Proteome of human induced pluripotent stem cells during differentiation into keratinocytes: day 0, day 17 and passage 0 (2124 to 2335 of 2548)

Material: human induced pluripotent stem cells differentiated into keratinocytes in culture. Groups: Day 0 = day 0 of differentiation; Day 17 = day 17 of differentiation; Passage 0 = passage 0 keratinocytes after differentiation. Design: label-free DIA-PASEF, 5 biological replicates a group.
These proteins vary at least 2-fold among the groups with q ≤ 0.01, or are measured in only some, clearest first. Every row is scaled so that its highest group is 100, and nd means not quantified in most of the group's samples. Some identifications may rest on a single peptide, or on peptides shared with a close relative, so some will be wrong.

| gene name | name | Day 0 | Day 17 | Passage 0 |
| --- | --- | --- | --- | --- |
| NFRKB | Nuclear factor related to kappa-B-binding protein | 100 | 44 | 82 |
| ARF4 | ADP-ribosylation factor 4 | 44 | 100 | 55 |
| RAB3IP | Rab-3A-interacting protein | 50 | 100 | 56 |
| LIPA | Lysosomal acid lipase/cholesteryl ester hydrolase | 46 | 83 | 100 |
| GOLT1B | Vesicle transport protein GOT1B | 40 | 100 | 86 |
| UBL3 | Ubiquitin-like protein 3 | 46 | 82 | 100 |
| DPH1 | 2-(3-amino-3-carboxypropyl)histidine synthase subunit 1 | 100 | 46 | 71 |
| KIAA2013 | Uncharacterized protein KIAA2013 | 47 | 100 | 77 |
| RAB1A | Ras-related protein Rab-1A | 39 | 100 | 67 |
| ALG8 | Dolichyl pyrophosphate Glc1Man9GlcNAc2 alpha-1,3-glucosyltransferase | 100 | 48 | 56 |
| LRATD2 | Protein LRATD2 | 67 | 100 | 44 |
| ATP6V0A2 | V-type proton ATPase 116 kDa subunit a 2 | 100 | 71 | 45 |
| RDH13 | Retinol dehydrogenase 13 | 46 | 100 | 81 |
| SAAL1 | Protein SAAL1 | 100 | 46 | 49 |
| SLBP | Histone RNA hairpin-binding protein | 100 | 44 | 63 |
| FOXK2 | Forkhead box protein K2 | 51 | 49 | 100 |
| ATP1A1 | Sodium/potassium-transporting ATPase subunit alpha-1 | 48 | 100 | 66 |
| C11orf68 | UPF0696 protein C11orf68 | 49 | 82 | 100 |
| DVL3 | Segment polarity protein dishevelled homolog DVL-3 | 47 | 75 | 100 |
| MFN1 | Mitofusin-1 | 49 | 100 | 56 |
| NUBPL | Iron-sulfur cluster transfer protein NUBPL | 49 | 100 | 87 |
| SETX | Probable helicase senataxin | 100 | 49 | 63 |
| SP100 | Nuclear autoantigen Sp-100 | 60 | 36 | 100 |
| NDEL1 | Nuclear distribution protein nudE-like 1 | 51 | 100 | 45 |
| SIRPA | Tyrosine-protein phosphatase non-receptor type substrate 1 | 31 | 33 | 100 |
| CANT1 | Soluble calcium-activated nucleotidase 1 | 49 | 100 | 86 |
| CLP1 | Polyribonucleotide 5'-hydroxyl-kinase Clp1 | 100 | 57 | 44 |
| NOP10 | H/ACA ribonucleoprotein complex subunit 3 | 100 | 42 | 60 |
| TNFRSF10C | Tumor necrosis factor receptor superfamily member 10C | 51 | 100 | 35 |
| PRSS8 | Prostasin | 37 | 100 | 55 |
| BRI3 | Membrane protein BRI3 | 37 | 100 | 46 |
| SGTB | Small glutamine-rich tetratricopeptide repeat-containing protein beta | 100 | 39 | 85 |
| AIG1 | Androgen-induced gene 1 protein | 42 | 100 | 77 |
| AHDC1 | Transcription factor Gibbin | 47 | 55 | 100 |
| SLC5A6 | Sodium-dependent multivitamin transporter | 64 | 100 | 48 |
| ACSL4 | Long-chain-fatty-acid--CoA ligase 4 | 100 | 48 | 49 |
| KIAA0930 | Uncharacterized protein KIAA0930 | 48 | 69 | 100 |
| MTMR2 | Phosphatidylinositol-3,5-bisphosphate 3-phosphatase MTMR2 | 100 | 47 | 61 |
| YBX1 | Y-box-binding protein 1 | 100 | 33 | 64 |
| GCA | Grancalcin | 86 | 100 | 42 |
| RPL12 | Large ribosomal subunit protein uL11 | 100 | 59 | 46 |
| METTL25 | Probable methyltransferase-like protein 25 | 100 | 48 | 70 |
| PIP5K1C | Phosphatidylinositol 4-phosphate 5-kinase type-1 gamma | 47 | 71 | 100 |
| CCDC90B | Coiled-coil domain-containing protein 90B, mitochondrial | 46 | 100 | 69 |
| TRIM26 | Tripartite motif-containing protein 26 | 47 | 72 | 100 |
| ELL | RNA polymerase II elongation factor ELL | 100 | 51 | 42 |
| OSBPL5 | Oxysterol-binding protein-related protein 5 | 45 | 69 | 100 |
| LLPH | Protein LLP homolog | 100 | 46 | 69 |
| ZNF428 | Zinc finger protein 428 | 84 | 46 | 100 |
| BORCS5 | BLOC-1-related complex subunit 5 | 44 | 100 | 67 |
| NDN | Necdin | 39 | 58 | 100 |
| MRGBP | MRG/MORF4L-binding protein | 100 | 49 | 52 |
| BMI1 | Polycomb complex protein BMI-1 | 49 | 96 | 100 |
| SLC35A1 | CMP-sialic acid transporter | 35 | 100 | 50 |
| TEX264 | Testis-expressed protein 264 | 42 | 100 | 55 |
| CRELD2 | Protein disulfide isomerase CRELD2 | 33 | 56 | 100 |
| STN1 | CST complex subunit STN1 | 41 | 100 | 47 |
| ABHD5 | 1-acylglycerol-3-phosphate O-acyltransferase ABHD5 | 91 | 100 | 47 |
| MEN1 | Menin | 100 | 68 | 50 |
| AKR1E2 | 1,5-anhydro-D-fructose reductase | 71 | 100 | 26 |
| COMMD9 | COMM domain-containing protein 9 | 46 | 67 | 100 |
| TYW1 | S-adenosyl-L-methionine-dependent tRNA 4-demethylwyosine synthase TYW1 | 100 | 48 | 66 |
| COMMD4 | COMM domain-containing protein 4 | 43 | 93 | 100 |
| PPP2R1B | Serine/threonine-protein phosphatase 2A 65 kDa regulatory subunit A beta isoform | 100 | 48 | 66 |
| CXorf38 | Uncharacterized protein CXorf38 | 48 | 100 | 72 |
| PRXL2B | Prostamide/prostaglandin F synthase | 87 | 49 | 100 |
| UBE2T | Ubiquitin-conjugating enzyme E2 T | 100 | 39 | 51 |
| SLC30A6 | Zinc transporter 6 | 47 | 100 | 83 |
| VDAC1 | Non-selective voltage-gated ion channel VDAC1 | 47 | 100 | 65 |
| USP22 | Ubiquitin carboxyl-terminal hydrolase 22 | 100 | 43 | 58 |
| TMEM129 | E3 ubiquitin-protein ligase TM129 | 38 | 100 | 60 |
| IGFBP2 | Insulin-like growth factor-binding protein 2 | 62 | 49 | 100 |
| PXK | PX domain-containing protein kinase-like protein | 39 | 49 | 100 |
| TMEM132A | Transmembrane protein 132A | 40 | 97 | 100 |
| SRRM2 | Serine/arginine repetitive matrix protein 2 | 100 | 49 | 77 |
| GOLGA1 | Golgin subfamily A member 1 | 49 | 100 | 82 |
| FUS | RNA-binding protein FUS | 100 | 49 | 55 |
| CENPV | Centromere protein V | 100 | 46 | 61 |
| IVNS1ABP | Influenza virus NS1A-binding protein | 100 | 48 | 82 |
| ERLEC1 | Endoplasmic reticulum lectin 1 | 43 | 100 | 76 |
| FUNDC1 | FUN14 domain-containing protein 1 | 31 | 100 | 39 |
| ZFYVE16 | Zinc finger FYVE domain-containing protein 16 | 47 | 100 | 75 |
| PYCR2 | Pyrroline-5-carboxylate reductase 2 | 100 | 57 | 48 |
| MAPKAPK2 | MAP kinase-activated protein kinase 2 | 48 | 100 | 80 |
| MZT2B/MZT2A | Mitotic-spindle organizing protein 2B | 100 | 43 | 97 |
| VIM | Vimentin | 100 | 40 | 62 |
| DTD2 | D-aminoacyl-tRNA deacylase 2 | 40 | 51 | 100 |
| CLN8 | Protein CLN8 | 48 | 100 | 42 |
| REXO4 | RNA exonuclease 4 | 100 | 43 | 46 |
| DAXX | Death domain-associated protein 6 | 100 | 53 | 46 |
| KCT2 | Keratinocyte-associated transmembrane protein 2 | 28 | 100 | 60 |
| SRSF2 | Serine/arginine-rich splicing factor 2 | 100 | 58 | 43 |
| CARNMT1 | Carnosine N-methyltransferase | 100 | 44 | 56 |
| CLN5 | Bis(monoacylglycero)phosphate synthase CLN5 | 44 | 100 | 68 |
| CDK5RAP2 | CDK5 regulatory subunit-associated protein 2 | 100 | 49 | 67 |
| XPR1 | Solute carrier family 53 member 1 | 50 | 100 | 49 |
| HAUS2 | HAUS augmin-like complex subunit 2 | 100 | 46 | 77 |
| TBCEL | Tubulin-specific chaperone cofactor E-like protein | 41 | 100 | 69 |
| TSPAN13 | Tetraspanin-13 | 48 | 100 | 78 |
| DBI | Acyl-CoA-binding protein | 37 | 62 | 100 |
| AGFG2 | Arf-GAP domain and FG repeat-containing protein 2 | 49 | 92 | 100 |
| AP5Z1 | AP-5 complex subunit zeta-1 | 47 | 53 | 100 |
| FAM177A1 | Protein FAM177A1 | 44 | 100 | 70 |
| KDM1B | Lysine-specific histone demethylase 2 | 49 | 100 | 88 |
| NEK3 | Serine/threonine-protein kinase Nek3 | 100 | 88 | 48 |
| PHKA1 | Phosphorylase b kinase regulatory subunit alpha, skeletal muscle isoform | 39 | 54 | 100 |
| BCAP31 | B-cell receptor-associated protein 31 | 50 | 100 | 75 |
| CTTN | Src substrate cortactin | 46 | 58 | 100 |
| RNF121 | E3 ubiquitin ligase RNF121 | 37 | 77 | 100 |
| BCL7C | B-cell CLL/lymphoma 7 protein family member C | 78 | 100 | 34 |
| PURB | Transcriptional regulator protein Pur-beta | 47 | 79 | 100 |
| PRRC2C | Protein PRRC2C | 100 | 48 | 62 |
| KRIT1 | Krev interaction trapped protein 1 | 47 | 67 | 100 |
| DHODH | Dihydroorotate dehydrogenase (quinone), mitochondrial | 100 | 61 | 43 |
| SMIM8 | Small integral membrane protein 8 | 35 | 66 | 100 |
| CCN2 | CCN family member 2 | 94 | 100 | 37 |
| RECQL5 | ATP-dependent DNA helicase Q5 | 100 | 41 | 80 |
| MYDGF | Myeloid-derived growth factor | 41 | 62 | 100 |
| GRN | Progranulin | 47 | 79 | 100 |
| GCNT1 | Beta-1,3-galactosyl-O-glycosyl-glycoprotein beta-1,6-N-acetylglucosaminyltransferase | 46 | 47 | 100 |
| ALKBH7 | Alpha-ketoglutarate-dependent dioxygenase alkB homolog 7, mitochondrial | 100 | 41 | 44 |
| DDRGK1 | DDRGK domain-containing protein 1 | 48 | 100 | 72 |
| ALKBH6 | Probable RNA/DNA demethylase ALKBH6 | 34 | 35 | 100 |
| NSMCE4A | Non-structural maintenance of chromosomes element 4 homolog A | 100 | 44 | 47 |
| ANXA7 | Annexin A7 | 50 | 100 | 76 |
| FAAH | Fatty-acid amide hydrolase 1 | 45 | 100 | 81 |
| FBXL12 | F-box/LRR-repeat protein 12 | 100 | 50 | 59 |
| SURF6 | Surfeit locus protein 6 | 100 | 38 | 74 |
| NEDD1 | Protein NEDD1 | 61 | 50 | 100 |
| RAB31 | Ras-related protein Rab-31 | 48 | 100 | 92 |
| MTERF3 | Transcription termination factor 3, mitochondrial | 100 | 44 | 58 |
| ZNF460 | Zinc finger protein 460 | 100 | 61 | 50 |
| IQCB1 | IQ calmodulin-binding motif-containing protein 1 | 100 | 43 | 47 |
| BACH1 | Transcription regulator protein BACH1 | 50 | 62 | 100 |
| TNRC6A | Trinucleotide repeat-containing gene 6A protein | 49 | 61 | 100 |
| WBP2 | WW domain-binding protein 2 | 100 | 48 | 69 |
| NFYC | Nuclear transcription factor Y subunit gamma | 100 | 50 | 69 |
| VPS4B | Vacuolar protein sorting-associated protein 4B | 46 | 100 | 85 |
| FAM171A2 | Protein FAM171A2 | 100 | 52 | 46 |
| DCP2 | m7GpppN-mRNA hydrolase | 100 | 56 | 41 |
| NFYB | Nuclear transcription factor Y subunit beta | 100 | 43 | 36 |
| RPP30 | Ribonuclease P protein subunit p30 | 100 | 48 | 66 |
| ZNF16 | Zinc finger protein 16 | 100 | 50 | 57 |
| RPP38 | Ribonuclease P protein subunit p38 | 100 | 47 | 83 |
| ST13 | Hsc70-interacting protein | 100 | 84 | 47 |
| PLPP6 | Polyisoprenoid diphosphate/phosphate phosphohydrolase PLPP6 | 47 | 100 | 81 |
| STYX | Serine/threonine/tyrosine-interacting protein | 100 | 48 | 81 |
| MT-ND4 | NADH-ubiquinone oxidoreductase chain 4 | 48 | 94 | 100 |
| SENP7 | Sentrin-specific protease 7 | 45 | 84 | 100 |
| PPP1R13B | Apoptosis-stimulating of p53 protein 1 | 50 | 95 | 100 |
| TPCN1 | Two pore channel protein 1 | 46 | 100 | 84 |
| CSGALNACT2 | Chondroitin sulfate N-acetylgalactosaminyltransferase 2 | 49 | 100 | 70 |
| ISG20L2 | Interferon-stimulated 20 kDa exonuclease-like 2 | 100 | 47 | 52 |
| FHIP1A | FHF complex subunit HOOK-interacting protein 1A | 67 | 100 | 45 |
| RELB | Transcription factor RelB | 40 | 100 | 63 |
| TNFRSF10A | Tumor necrosis factor receptor superfamily member 10A | 41 | 53 | 100 |
| CDK4 | Cyclin-dependent kinase 4 | 84 | 47 | 100 |
| EPHA2 | Ephrin type-A receptor 2 | 48 | 100 | 73 |
| ZDHHC18 | Palmitoyltransferase ZDHHC18 | 51 | 100 | 50 |
| CABIN1 | Calcineurin-binding protein cabin-1 | 100 | 47 | 62 |
| PTGES3 | Prostaglandin E synthase 3 | 100 | 50 | 52 |
| TNFAIP1 | BTB/POZ domain-containing adapter for CUL3-mediated RhoA degradation protein 2 | 45 | 79 | 100 |
| COL6A3 | Collagen alpha-3(VI) chain | 60 | 33 | 100 |
| TMEM68 | DGAT1/2-independent enzyme synthesizing storage lipids | 48 | 100 | 69 |
| RBM3 | RNA-binding protein 3 | 100 | 38 | 72 |
| ZNF143 | Zinc finger protein 143 | 100 | 48 | 68 |
| TSC22D4 | TSC22 domain family protein 4 | 44 | 66 | 100 |
| COX15 | Heme A synthase COX15 | 100 | 49 | 80 |
| BORCS6 | BLOC-1-related complex subunit 6 | 46 | 71 | 100 |
| RAB6D/RAB6C | Ras-related protein Rab-6D | 43 | 100 | 63 |
| CDCP1 | CUB domain-containing protein 1 | 48 | 53 | 100 |
| STXBP4 | Syntaxin-binding protein 4 | 100 | 47 | 46 |
| SRSF6 | Serine/arginine-rich splicing factor 6 | 100 | 45 | 69 |
| ZWINT | Outer kinetochore KNL1 complex subunit ZWINT | 100 | 44 | 61 |
| PPP1CB | Serine/threonine-protein phosphatase PP1-beta catalytic subunit | 46 | 90 | 100 |
| NAT1 | Arylamine N-acetyltransferase 1 | 39 | 100 | 78 |
| ICE2 | Little elongation complex subunit 2 | 100 | 39 | 53 |
| SRSF12 | Serine/arginine-rich splicing factor 12 | 36 | 91 | 100 |
| RPP25L | Ribonuclease P protein subunit p25-like protein | 100 | 33 | 86 |
| CCNE1 | G1/S-specific cyclin-E1 | 43 | 72 | 100 |
| VPS28 | Vacuolar protein sorting-associated protein 28 homolog | 45 | 100 | 75 |
| CLN6 | Ceroid-lipofuscinosis neuronal protein 6 | 100 | 66 | 49 |
| EDF1 | Endothelial differentiation-related factor 1 | 100 | 49 | 67 |
| POLR1H | DNA-directed RNA polymerase I subunit RPA12 | 100 | 39 | 46 |
| ATAD2 | ATPase family AAA domain-containing protein 2 | 100 | 50 | 81 |
| RNASEH2B | Ribonuclease H2 subunit B | 100 | 49 | 77 |
| ARL2 | ADP-ribosylation factor-like protein 2 | 100 | 47 | 47 |
| EBAG9 | Receptor-binding cancer antigen expressed on SiSo cells | 33 | 100 | 67 |
| NAB1 | NGFI-A-binding protein 1 | 47 | 73 | 100 |
| TBCA | Tubulin-specific chaperone A | 100 | 95 | 50 |
| ARMH3 | Armadillo-like helical domain-containing protein 3 | 47 | 75 | 100 |
| C1QBP | Complement component 1 Q subcomponent-binding protein, mitochondrial | 100 | 33 | 26 |
| SECISBP2L | Selenocysteine insertion sequence-binding protein 2-like | 59 | 100 | 44 |
| HLA-C | HLA class I histocompatibility antigen, C alpha chain | 72 | 47 | 100 |
| KDELR2 | ER lumen protein-retaining receptor 2 | 37 | 100 | 91 |
| RPL8 | Large ribosomal subunit protein uL2 | 100 | 57 | 49 |
| C16orf87 | UPF0547 protein C16orf87 | 100 | 44 | 83 |
| NR2C1 | Nuclear receptor subfamily 2 group C member 1 | 100 | 41 | 47 |
| PHACTR2 | Phosphatase and actin regulator 2 | 70 | 100 | 47 |
| UBE2E1 | Ubiquitin-conjugating enzyme E2 E1 | 100 | 54 | 47 |
| TMED2 | Transmembrane emp24 domain-containing protein 2 | 45 | 100 | 82 |
| SRSF9 | Serine/arginine-rich splicing factor 9 | 100 | 84 | 49 |
| ERF | ETS domain-containing transcription factor ERF | 81 | 47 | 100 |
| KIFAP3 | Kinesin-associated protein 3 | 43 | 100 | 67 |
| PCGF1 | Polycomb group RING finger protein 1 | 100 | 44 | 60 |
| FPGS | Folylpolyglutamate synthase, mitochondrial | 100 | 40 | 82 |
| TLK2 | Serine/threonine-protein kinase tousled-like 2 | 100 | 49 | 69 |
| ZNF787 | Zinc finger protein 787 | 100 | 63 | 48 |
| SS18L1 | Calcium-responsive transactivator | 34 | 49 | 100 |
| PRKAA2 | 5'-AMP-activated protein kinase catalytic subunit alpha-2 | 77 | 100 | 48 |
| CHURC1 | Protein Churchill | 52 | 49 | 100 |
| LRIG2 | Leucine-rich repeats and immunoglobulin-like domains protein 2 | 100 | 41 | 47 |